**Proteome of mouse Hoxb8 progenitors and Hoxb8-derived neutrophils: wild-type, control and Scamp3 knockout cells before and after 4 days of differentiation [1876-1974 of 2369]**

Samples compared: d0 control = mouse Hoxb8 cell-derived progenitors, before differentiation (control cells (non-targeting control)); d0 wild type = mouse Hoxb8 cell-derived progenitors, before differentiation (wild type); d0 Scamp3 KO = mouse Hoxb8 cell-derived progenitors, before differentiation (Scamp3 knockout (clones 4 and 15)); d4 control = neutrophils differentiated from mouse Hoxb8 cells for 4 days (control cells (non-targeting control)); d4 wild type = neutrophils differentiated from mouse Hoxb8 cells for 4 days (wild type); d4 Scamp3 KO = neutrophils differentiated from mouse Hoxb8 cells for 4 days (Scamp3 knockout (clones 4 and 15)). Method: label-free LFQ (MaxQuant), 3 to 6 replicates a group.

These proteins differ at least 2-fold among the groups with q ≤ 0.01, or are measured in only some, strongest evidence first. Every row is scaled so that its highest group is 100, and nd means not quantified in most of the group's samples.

Chchd4, Mitochondrial intermembrane space import and assembly protein 40 | d0 control = 100, d0 wild type = 79, d0 Scamp3 KO = 100, d4 control = nd, d4 wild type = 37, d4 Scamp3 KO = nd
Ccdc6, Coiled-coil domain-containing protein 6 | d0 control = 100, d0 wild type = 79, d0 Scamp3 KO = 94, d4 control = 31, d4 wild type = 90, d4 Scamp3 KO = 65
Papola, Poly(A) polymerase alpha | d0 control = 100, d0 wild type = 74, d0 Scamp3 KO = 99, d4 control = 55, d4 wild type = 43, d4 Scamp3 KO = 37
Snx5, Sorting nexin-5 | d0 control = 72, d0 wild type = 100, d0 Scamp3 KO = 91, d4 control = 45, d4 wild type = 70, d4 Scamp3 KO = 57
Drg2, Developmentally-regulated GTP-binding protein 2 | d0 control = 86, d0 wild type = 100, d0 Scamp3 KO = 93, d4 control = 47, d4 wild type = 54, d4 Scamp3 KO = 77
Brd1, Bromodomain-containing protein 1 | d0 control = 84, d0 wild type = 98, d0 Scamp3 KO = 100, d4 control = 49, d4 wild type = 45, d4 Scamp3 KO = 50
Rpl15, Large ribosomal subunit protein eL15 | d0 control = 95, d0 wild type = 97, d0 Scamp3 KO = 100, d4 control = 62, d4 wild type = 49, d4 Scamp3 KO = 70
Steap3, Metalloreductase STEAP3 | d0 control = 100, d0 wild type = 63, d0 Scamp3 KO = 77, d4 control = 42, d4 wild type = nd, d4 Scamp3 KO = nd
Cr1l, Complement component receptor 1-like protein | d0 control = 57, d0 wild type = 43, d0 Scamp3 KO = 42, d4 control = 100, d4 wild type = 57, d4 Scamp3 KO = 91
Nacc1, Nucleus accumbens-associated protein 1 | d0 control = 91, d0 wild type = 100, d0 Scamp3 KO = 94, d4 control = 35, d4 wild type = nd, d4 Scamp3 KO = 68
Rad50, DNA repair protein RAD50 | d0 control = 97, d0 wild type = 96, d0 Scamp3 KO = 100, d4 control = 75, d4 wild type = 43, d4 Scamp3 KO = 89
Pabpc4, Polyadenylate-binding protein | d0 control = 98, d0 wild type = 81, d0 Scamp3 KO = 100, d4 control = 73, d4 wild type = 50, d4 Scamp3 KO = 80
Cand2, Cullin-associated NEDD8-dissociated protein 2 | d0 control = 50, d0 wild type = 100, d0 Scamp3 KO = 57, d4 control = nd, d4 wild type = 30, d4 Scamp3 KO = 36
Ndufa9, NADH dehydrogenase [ubiquinone] 1 alpha subcomplex subunit 9, mitochondrial | d0 control = 82, d0 wild type = 70, d0 Scamp3 KO = 85, d4 control = 83, d4 wild type = 43, d4 Scamp3 KO = 100
Pam16, Mitochondrial import inner membrane translocase subunit TIM16 | d0 control = 100, d0 wild type = 98, d0 Scamp3 KO = 87, d4 control = 44, d4 wild type = nd, d4 Scamp3 KO = 56
Rtn3, Reticulon-3 | d0 control = 54, d0 wild type = 61, d0 Scamp3 KO = 44, d4 control = 74, d4 wild type = 79, d4 Scamp3 KO = 100
Arrb1, Beta-arrestin-1 | d0 control = 47, d0 wild type = 41, d0 Scamp3 KO = 52, d4 control = 70, d4 wild type = 100, d4 Scamp3 KO = 81
Prrc1, Protein PRRC1 | d0 control = 72, d0 wild type = 90, d0 Scamp3 KO = 100, d4 control = 85, d4 wild type = 77, d4 Scamp3 KO = 45
Kif4, Chromosome-associated kinesin KIF4 | d0 control = 89, d0 wild type = 100, d0 Scamp3 KO = 100, d4 control = 59, d4 wild type = 44, d4 Scamp3 KO = 88
Asf1a, Histone chaperone ASF1A | d0 control = 93, d0 wild type = 94, d0 Scamp3 KO = 100, d4 control = nd, d4 wild type = nd, d4 Scamp3 KO = 43
Plcl2, Inactive phospholipase C-like protein 2 | d0 control = 46, d0 wild type = 36, d0 Scamp3 KO = 45, d4 control = 100, d4 wild type = 60, d4 Scamp3 KO = 63
Osbpl5, Oxysterol-binding protein-related protein 5 | d0 control = 84, d0 wild type = 100, d0 Scamp3 KO = 82, d4 control = nd, d4 wild type = nd, d4 Scamp3 KO = 30
Sub1, Activated RNA polymerase II transcriptional coactivator p15 | d0 control = 45, d0 wild type = 62, d0 Scamp3 KO = 45, d4 control = 76, d4 wild type = 90, d4 Scamp3 KO = 100
Ogfrl1, Opioid growth factor receptor-like protein 1 | d0 control = 39, d0 wild type = 37, d0 Scamp3 KO = nd, d4 control = 100, d4 wild type = 75, d4 Scamp3 KO = 79
Coa3, Cytochrome c oxidase assembly factor 3 homolog, mitochondrial | d0 control = 99, d0 wild type = 85, d0 Scamp3 KO = 100, d4 control = nd, d4 wild type = nd, d4 Scamp3 KO = 39
Vkorc1l1, Vitamin K epoxide reductase complex subunit 1-like protein 1 | d0 control = 45, d0 wild type = 63, d0 Scamp3 KO = 47, d4 control = 86, d4 wild type = 82, d4 Scamp3 KO = 100
Mfsd1, Lysosomal dipeptide transporter MFSD1 | d0 control = nd, d0 wild type = nd, d0 Scamp3 KO = 43, d4 control = nd, d4 wild type = 78, d4 Scamp3 KO = 100
Dpp9, Dipeptidyl peptidase 9 | d0 control = 61, d0 wild type = 49, d0 Scamp3 KO = 59, d4 control = 98, d4 wild type = 100, d4 Scamp3 KO = 72
Pdk1, [Pyruvate dehydrogenase (acetyl-transferring)] kinase isozyme 1, mitochondrial | d0 control = 60, d0 wild type = 97, d0 Scamp3 KO = 100, d4 control = 29, d4 wild type = nd, d4 Scamp3 KO = 64
Mff, Mitochondrial fission factor | d0 control = 63, d0 wild type = 42, d0 Scamp3 KO = 46, d4 control = 98, d4 wild type = 80, d4 Scamp3 KO = 100
Ndufs3, NADH dehydrogenase [ubiquinone] iron-sulfur protein 3, mitochondrial | d0 control = 100, d0 wild type = 83, d0 Scamp3 KO = 93, d4 control = 83, d4 wild type = 40, d4 Scamp3 KO = 89
Huwe1, E3 ubiquitin-protein ligase HUWE1 | d0 control = 93, d0 wild type = 96, d0 Scamp3 KO = 100, d4 control = 50, d4 wild type = 55, d4 Scamp3 KO = 78
B2m, Beta-2-microglobulin | d0 control = 81, d0 wild type = 90, d0 Scamp3 KO = 100, d4 control = 92, d4 wild type = 91, d4 Scamp3 KO = 43
Itsn1, Intersectin-1 | d0 control = 42, d0 wild type = 100, d0 Scamp3 KO = 66, d4 control = nd, d4 wild type = nd, d4 Scamp3 KO = nd
Ankzf1, tRNA endonuclease ANKZF1 | d0 control = 38, d0 wild type = nd, d0 Scamp3 KO = 45, d4 control = 62, d4 wild type = 73, d4 Scamp3 KO = 100
Itpr1, Inositol 1,4,5-trisphosphate-gated calcium channel ITPR1 | d0 control = 46, d0 wild type = 48, d0 Scamp3 KO = 55, d4 control = 67, d4 wild type = 68, d4 Scamp3 KO = 100
Atp5pb, ATP synthase peripheral stalk subunit b, mitochondrial | d0 control = 43, d0 wild type = 47, d0 Scamp3 KO = 48, d4 control = 79, d4 wild type = 60, d4 Scamp3 KO = 100
Nme2, Nucleoside diphosphate kinase B | d0 control = 83, d0 wild type = 100, d0 Scamp3 KO = 89, d4 control = 50, d4 wild type = 72, d4 Scamp3 KO = 50
Pdcl3, Phosducin-like protein 3 | d0 control = 100, d0 wild type = 84, d0 Scamp3 KO = 88, d4 control = 55, d4 wild type = 77, d4 Scamp3 KO = 40
Capzb, F-actin-capping protein subunit beta | d0 control = 48, d0 wild type = 54, d0 Scamp3 KO = 50, d4 control = 88, d4 wild type = 100, d4 Scamp3 KO = 70
Hmmr, Hyaluronan mediated motility receptor | d0 control = 83, d0 wild type = 74, d0 Scamp3 KO = 100, d4 control = 40, d4 wild type = nd, d4 Scamp3 KO = nd
Trpc4ap, Short transient receptor potential channel 4-associated protein | d0 control = 100, d0 wild type = 80, d0 Scamp3 KO = 83, d4 control = nd, d4 wild type = 53, d4 Scamp3 KO = 44
Srp19, Signal recognition particle 19 kDa protein | d0 control = 100, d0 wild type = 85, d0 Scamp3 KO = 90, d4 control = 58, d4 wild type = 63, d4 Scamp3 KO = 45
Kras, GTPase KRas | d0 control = 46, d0 wild type = 49, d0 Scamp3 KO = 43, d4 control = 100, d4 wild type = 79, d4 Scamp3 KO = 71
Gimap1, GTPase IMAP family member 1 | d0 control = 77, d0 wild type = 83, d0 Scamp3 KO = 100, d4 control = 54, d4 wild type = 35, d4 Scamp3 KO = 44
Acp1, Low molecular weight phosphotyrosine protein phosphatase | d0 control = 100, d0 wild type = 56, d0 Scamp3 KO = 60, d4 control = 57, d4 wild type = 52, d4 Scamp3 KO = 42
Ppp2r5d, Serine/threonine-protein phosphatase 2A 56 kDa regulatory subunit | d0 control = 100, d0 wild type = 78, d0 Scamp3 KO = 76, d4 control = 68, d4 wild type = 55, d4 Scamp3 KO = 49
Spcs3, Signal peptidase complex subunit 3 | d0 control = 42, d0 wild type = 43, d0 Scamp3 KO = 61, d4 control = 75, d4 wild type = 47, d4 Scamp3 KO = 100
Snrpf, Small nuclear ribonucleoprotein F | d0 control = 83, d0 wild type = 100, d0 Scamp3 KO = 94, d4 control = 64, d4 wild type = 74, d4 Scamp3 KO = 45
Vapa, Vesicle-associated membrane protein-associated protein A | d0 control = 100, d0 wild type = 54, d0 Scamp3 KO = 60, d4 control = 69, d4 wild type = 52, d4 Scamp3 KO = 47
Cggbp1, CGG triplet repeat-binding protein 1 | d0 control = 99, d0 wild type = 100, d0 Scamp3 KO = 94, d4 control = 64, d4 wild type = 43, d4 Scamp3 KO = 65
Arf6, ADP-ribosylation factor 6 | d0 control = 49, d0 wild type = 48, d0 Scamp3 KO = 47, d4 control = 100, d4 wild type = 70, d4 Scamp3 KO = 77
Ergic2, Endoplasmic reticulum-Golgi intermediate compartment protein 2 | d0 control = 62, d0 wild type = 47, d0 Scamp3 KO = 49, d4 control = 100, d4 wild type = nd, d4 Scamp3 KO = 86
Septin5, Septin-5 | d0 control = nd, d0 wild type = nd, d0 Scamp3 KO = nd, d4 control = 100, d4 wild type = 42, d4 Scamp3 KO = nd
Akr1b1, Aldo-keto reductase family 1 member B1 | d0 control = 84, d0 wild type = 100, d0 Scamp3 KO = 85, d4 control = 48, d4 wild type = 67, d4 Scamp3 KO = 53
Ikbkb, Inhibitor of nuclear factor kappa-B kinase subunit beta | d0 control = 51, d0 wild type = 50, d0 Scamp3 KO = 51, d4 control = 73, d4 wild type = 66, d4 Scamp3 KO = 100
Safb, Scaffold attachment factor B1 | d0 control = 100, d0 wild type = 82, d0 Scamp3 KO = 79, d4 control = 59, d4 wild type = 70, d4 Scamp3 KO = 49
Rtn1, Reticulon-1 | d0 control = 28, d0 wild type = nd, d0 Scamp3 KO = nd, d4 control = nd, d4 wild type = 72, d4 Scamp3 KO = 100
Drap1, Dr1-associated corepressor | d0 control = 90, d0 wild type = 82, d0 Scamp3 KO = 100, d4 control = 42, d4 wild type = 65, d4 Scamp3 KO = 49
Ndufb5, NADH dehydrogenase [ubiquinone] 1 beta subcomplex subunit 5, mitochondrial | d0 control = 60, d0 wild type = 50, d0 Scamp3 KO = 61, d4 control = 76, d4 wild type = 39, d4 Scamp3 KO = 100
B3galt6, Beta-1,3-galactosyltransferase 6 | d0 control = 24, d0 wild type = nd, d0 Scamp3 KO = 26, d4 control = nd, d4 wild type = nd, d4 Scamp3 KO = 100
Stk24, Serine/threonine-protein kinase 24 | d0 control = 34, d0 wild type = 37, d0 Scamp3 KO = 39, d4 control = 75, d4 wild type = 100, d4 Scamp3 KO = 58
Tns3, Tensin-3 | d0 control = 87, d0 wild type = 93, d0 Scamp3 KO = 100, d4 control = 49, d4 wild type = 43, d4 Scamp3 KO = 64
Steep1, STING ER exit protein | d0 control = 97, d0 wild type = 100, d0 Scamp3 KO = 69, d4 control = 48, d4 wild type = 55, d4 Scamp3 KO = 43
Acot2, Acyl-coenzyme A thioesterase 2, mitochondrial | d0 control = 100, d0 wild type = 76, d0 Scamp3 KO = 96, d4 control = 70, d4 wild type = 42, d4 Scamp3 KO = 63
Rdh11, Retinol dehydrogenase 11 | d0 control = 56, d0 wild type = 54, d0 Scamp3 KO = 48, d4 control = 100, d4 wild type = 56, d4 Scamp3 KO = 88
Tap1, Antigen peptide transporter 1 | d0 control = 66, d0 wild type = 48, d0 Scamp3 KO = 52, d4 control = 100, d4 wild type = 54, d4 Scamp3 KO = 88
Cers6, Ceramide synthase 6 | d0 control = 44, d0 wild type = 56, d0 Scamp3 KO = 51, d4 control = 78, d4 wild type = 83, d4 Scamp3 KO = 100
Trappc4, Trafficking protein particle complex subunit 4 | d0 control = 49, d0 wild type = 48, d0 Scamp3 KO = 61, d4 control = 100, d4 wild type = 99, d4 Scamp3 KO = 91
Htt, Huntingtin | d0 control = 43, d0 wild type = 37, d0 Scamp3 KO = 32, d4 control = 42, d4 wild type = 52, d4 Scamp3 KO = 100
Rcn2, Reticulocalbin-2 | d0 control = 100, d0 wild type = 68, d0 Scamp3 KO = 95, d4 control = 34, d4 wild type = 34, d4 Scamp3 KO = 41
Bdh1, D-beta-hydroxybutyrate dehydrogenase, mitochondrial | d0 control = 77, d0 wild type = 100, d0 Scamp3 KO = 86, d4 control = 46, d4 wild type = 46, d4 Scamp3 KO = 56
Map6, Microtubule-associated protein 6 | d0 control = 41, d0 wild type = 38, d0 Scamp3 KO = 49, d4 control = 99, d4 wild type = 100, d4 Scamp3 KO = 74
Adissp, Adipose-secreted signaling protein | d0 control = 84, d0 wild type = 100, d0 Scamp3 KO = 81, d4 control = 43, d4 wild type = 99, d4 Scamp3 KO = 40
Prkcsh, Glucosidase 2 subunit beta | d0 control = 94, d0 wild type = 100, d0 Scamp3 KO = 91, d4 control = 47, d4 wild type = 77, d4 Scamp3 KO = 63
Pi4k2a, Phosphatidylinositol 4-kinase type 2-alpha | d0 control = 49, d0 wild type = 61, d0 Scamp3 KO = 52, d4 control = nd, d4 wild type = 81, d4 Scamp3 KO = 100
Ccdc25, Coiled-coil domain-containing protein 25 | d0 control = 83, d0 wild type = 100, d0 Scamp3 KO = 99, d4 control = 45, d4 wild type = 41, d4 Scamp3 KO = 43
Prdx2, Peroxiredoxin-2 | d0 control = 93, d0 wild type = 100, d0 Scamp3 KO = 83, d4 control = 67, d4 wild type = 76, d4 Scamp3 KO = 50
Tprg1l, Tumor protein p63-regulated gene 1-like protein | d0 control = nd, d0 wild type = nd, d0 Scamp3 KO = 46, d4 control = nd, d4 wild type = 100, d4 Scamp3 KO = 97
LRWD1, Leucine-rich repeat and WD repeat-containing protein 1 | d0 control = 99, d0 wild type = 79, d0 Scamp3 KO = 100, d4 control = 77, d4 wild type = 33, d4 Scamp3 KO = 59
Cnp, 2',3'-cyclic-nucleotide 3'-phosphodiesterase | d0 control = 66, d0 wild type = 42, d0 Scamp3 KO = 45, d4 control = 100, d4 wild type = nd, d4 Scamp3 KO = 50
Vps25, Vacuolar protein-sorting-associated protein 25 | d0 control = 47, d0 wild type = 54, d0 Scamp3 KO = 63, d4 control = 73, d4 wild type = 100, d4 Scamp3 KO = 97
Cpa3, Mast cell carboxypeptidase A | d0 control = 45, d0 wild type = 100, d0 Scamp3 KO = 40, d4 control = nd, d4 wild type = nd, d4 Scamp3 KO = nd
Polr2d, DNA-directed RNA polymerase II subunit RPB4 | d0 control = 84, d0 wild type = 89, d0 Scamp3 KO = 100, d4 control = 38, d4 wild type = 55, d4 Scamp3 KO = 36
Oat, Ornithine aminotransferase, mitochondrial | d0 control = 81, d0 wild type = 100, d0 Scamp3 KO = 95, d4 control = 52, d4 wild type = 49, d4 Scamp3 KO = 72
Vps37b, Vacuolar protein sorting-associated protein 37B | d0 control = 48, d0 wild type = 41, d0 Scamp3 KO = 57, d4 control = nd, d4 wild type = nd, d4 Scamp3 KO = 100
Rpf2, Ribosome production factor 2 homolog | d0 control = 98, d0 wild type = 93, d0 Scamp3 KO = 100, d4 control = nd, d4 wild type = nd, d4 Scamp3 KO = 34
Creg1, Protein CREG1 | d0 control = 71, d0 wild type = 57, d0 Scamp3 KO = 46, d4 control = 100, d4 wild type = 73, d4 Scamp3 KO = 75
Nop16, Nucleolar protein 16 | d0 control = 75, d0 wild type = 64, d0 Scamp3 KO = 100, d4 control = nd, d4 wild type = nd, d4 Scamp3 KO = nd
Ube2v2, Ubiquitin-conjugating enzyme E2 variant 2 | d0 control = 100, d0 wild type = 87, d0 Scamp3 KO = 96, d4 control = 54, d4 wild type = 73, d4 Scamp3 KO = 38
Stim2, Stromal interaction molecule 2 | d0 control = 42, d0 wild type = nd, d0 Scamp3 KO = 36, d4 control = 53, d4 wild type = 100, d4 Scamp3 KO = 64
Ppm1f, Protein phosphatase 1F | d0 control = 77, d0 wild type = 100, d0 Scamp3 KO = 71, d4 control = 56, d4 wild type = 75, d4 Scamp3 KO = 44
Ergic3, Endoplasmic reticulum-Golgi intermediate compartment protein 3 | d0 control = 49, d0 wild type = 49, d0 Scamp3 KO = 47, d4 control = 73, d4 wild type = 50, d4 Scamp3 KO = 100
Pgs1, CDP-diacylglycerol--glycerol-3-phosphate 3-phosphatidyltransferase, mitochondrial | d0 control = 44, d0 wild type = 45, d0 Scamp3 KO = 46, d4 control = 71, d4 wild type = 100, d4 Scamp3 KO = 98
Eif2b1, Translation initiation factor eIF2B subunit alpha | d0 control = 78, d0 wild type = 80, d0 Scamp3 KO = 100, d4 control = 32, d4 wild type = 58, d4 Scamp3 KO = 55
Ptp4a2/Ptp4a1, Protein tyrosine phosphatase type IVA 2 | d0 control = 100, d0 wild type = 96, d0 Scamp3 KO = 96, d4 control = 46, d4 wild type = 46, d4 Scamp3 KO = 45
Ngdn, Neuroguidin | d0 control = 100, d0 wild type = 70, d0 Scamp3 KO = 72, d4 control = nd, d4 wild type = 39, d4 Scamp3 KO = 47
Lpxn, Leupaxin | d0 control = 28, d0 wild type = 77, d0 Scamp3 KO = 100, d4 control = nd, d4 wild type = nd, d4 Scamp3 KO = nd
Bcl7a, B-cell CLL/lymphoma 7 protein family member A | d0 control = 78, d0 wild type = 100, d0 Scamp3 KO = 72, d4 control = nd, d4 wild type = 39, d4 Scamp3 KO = nd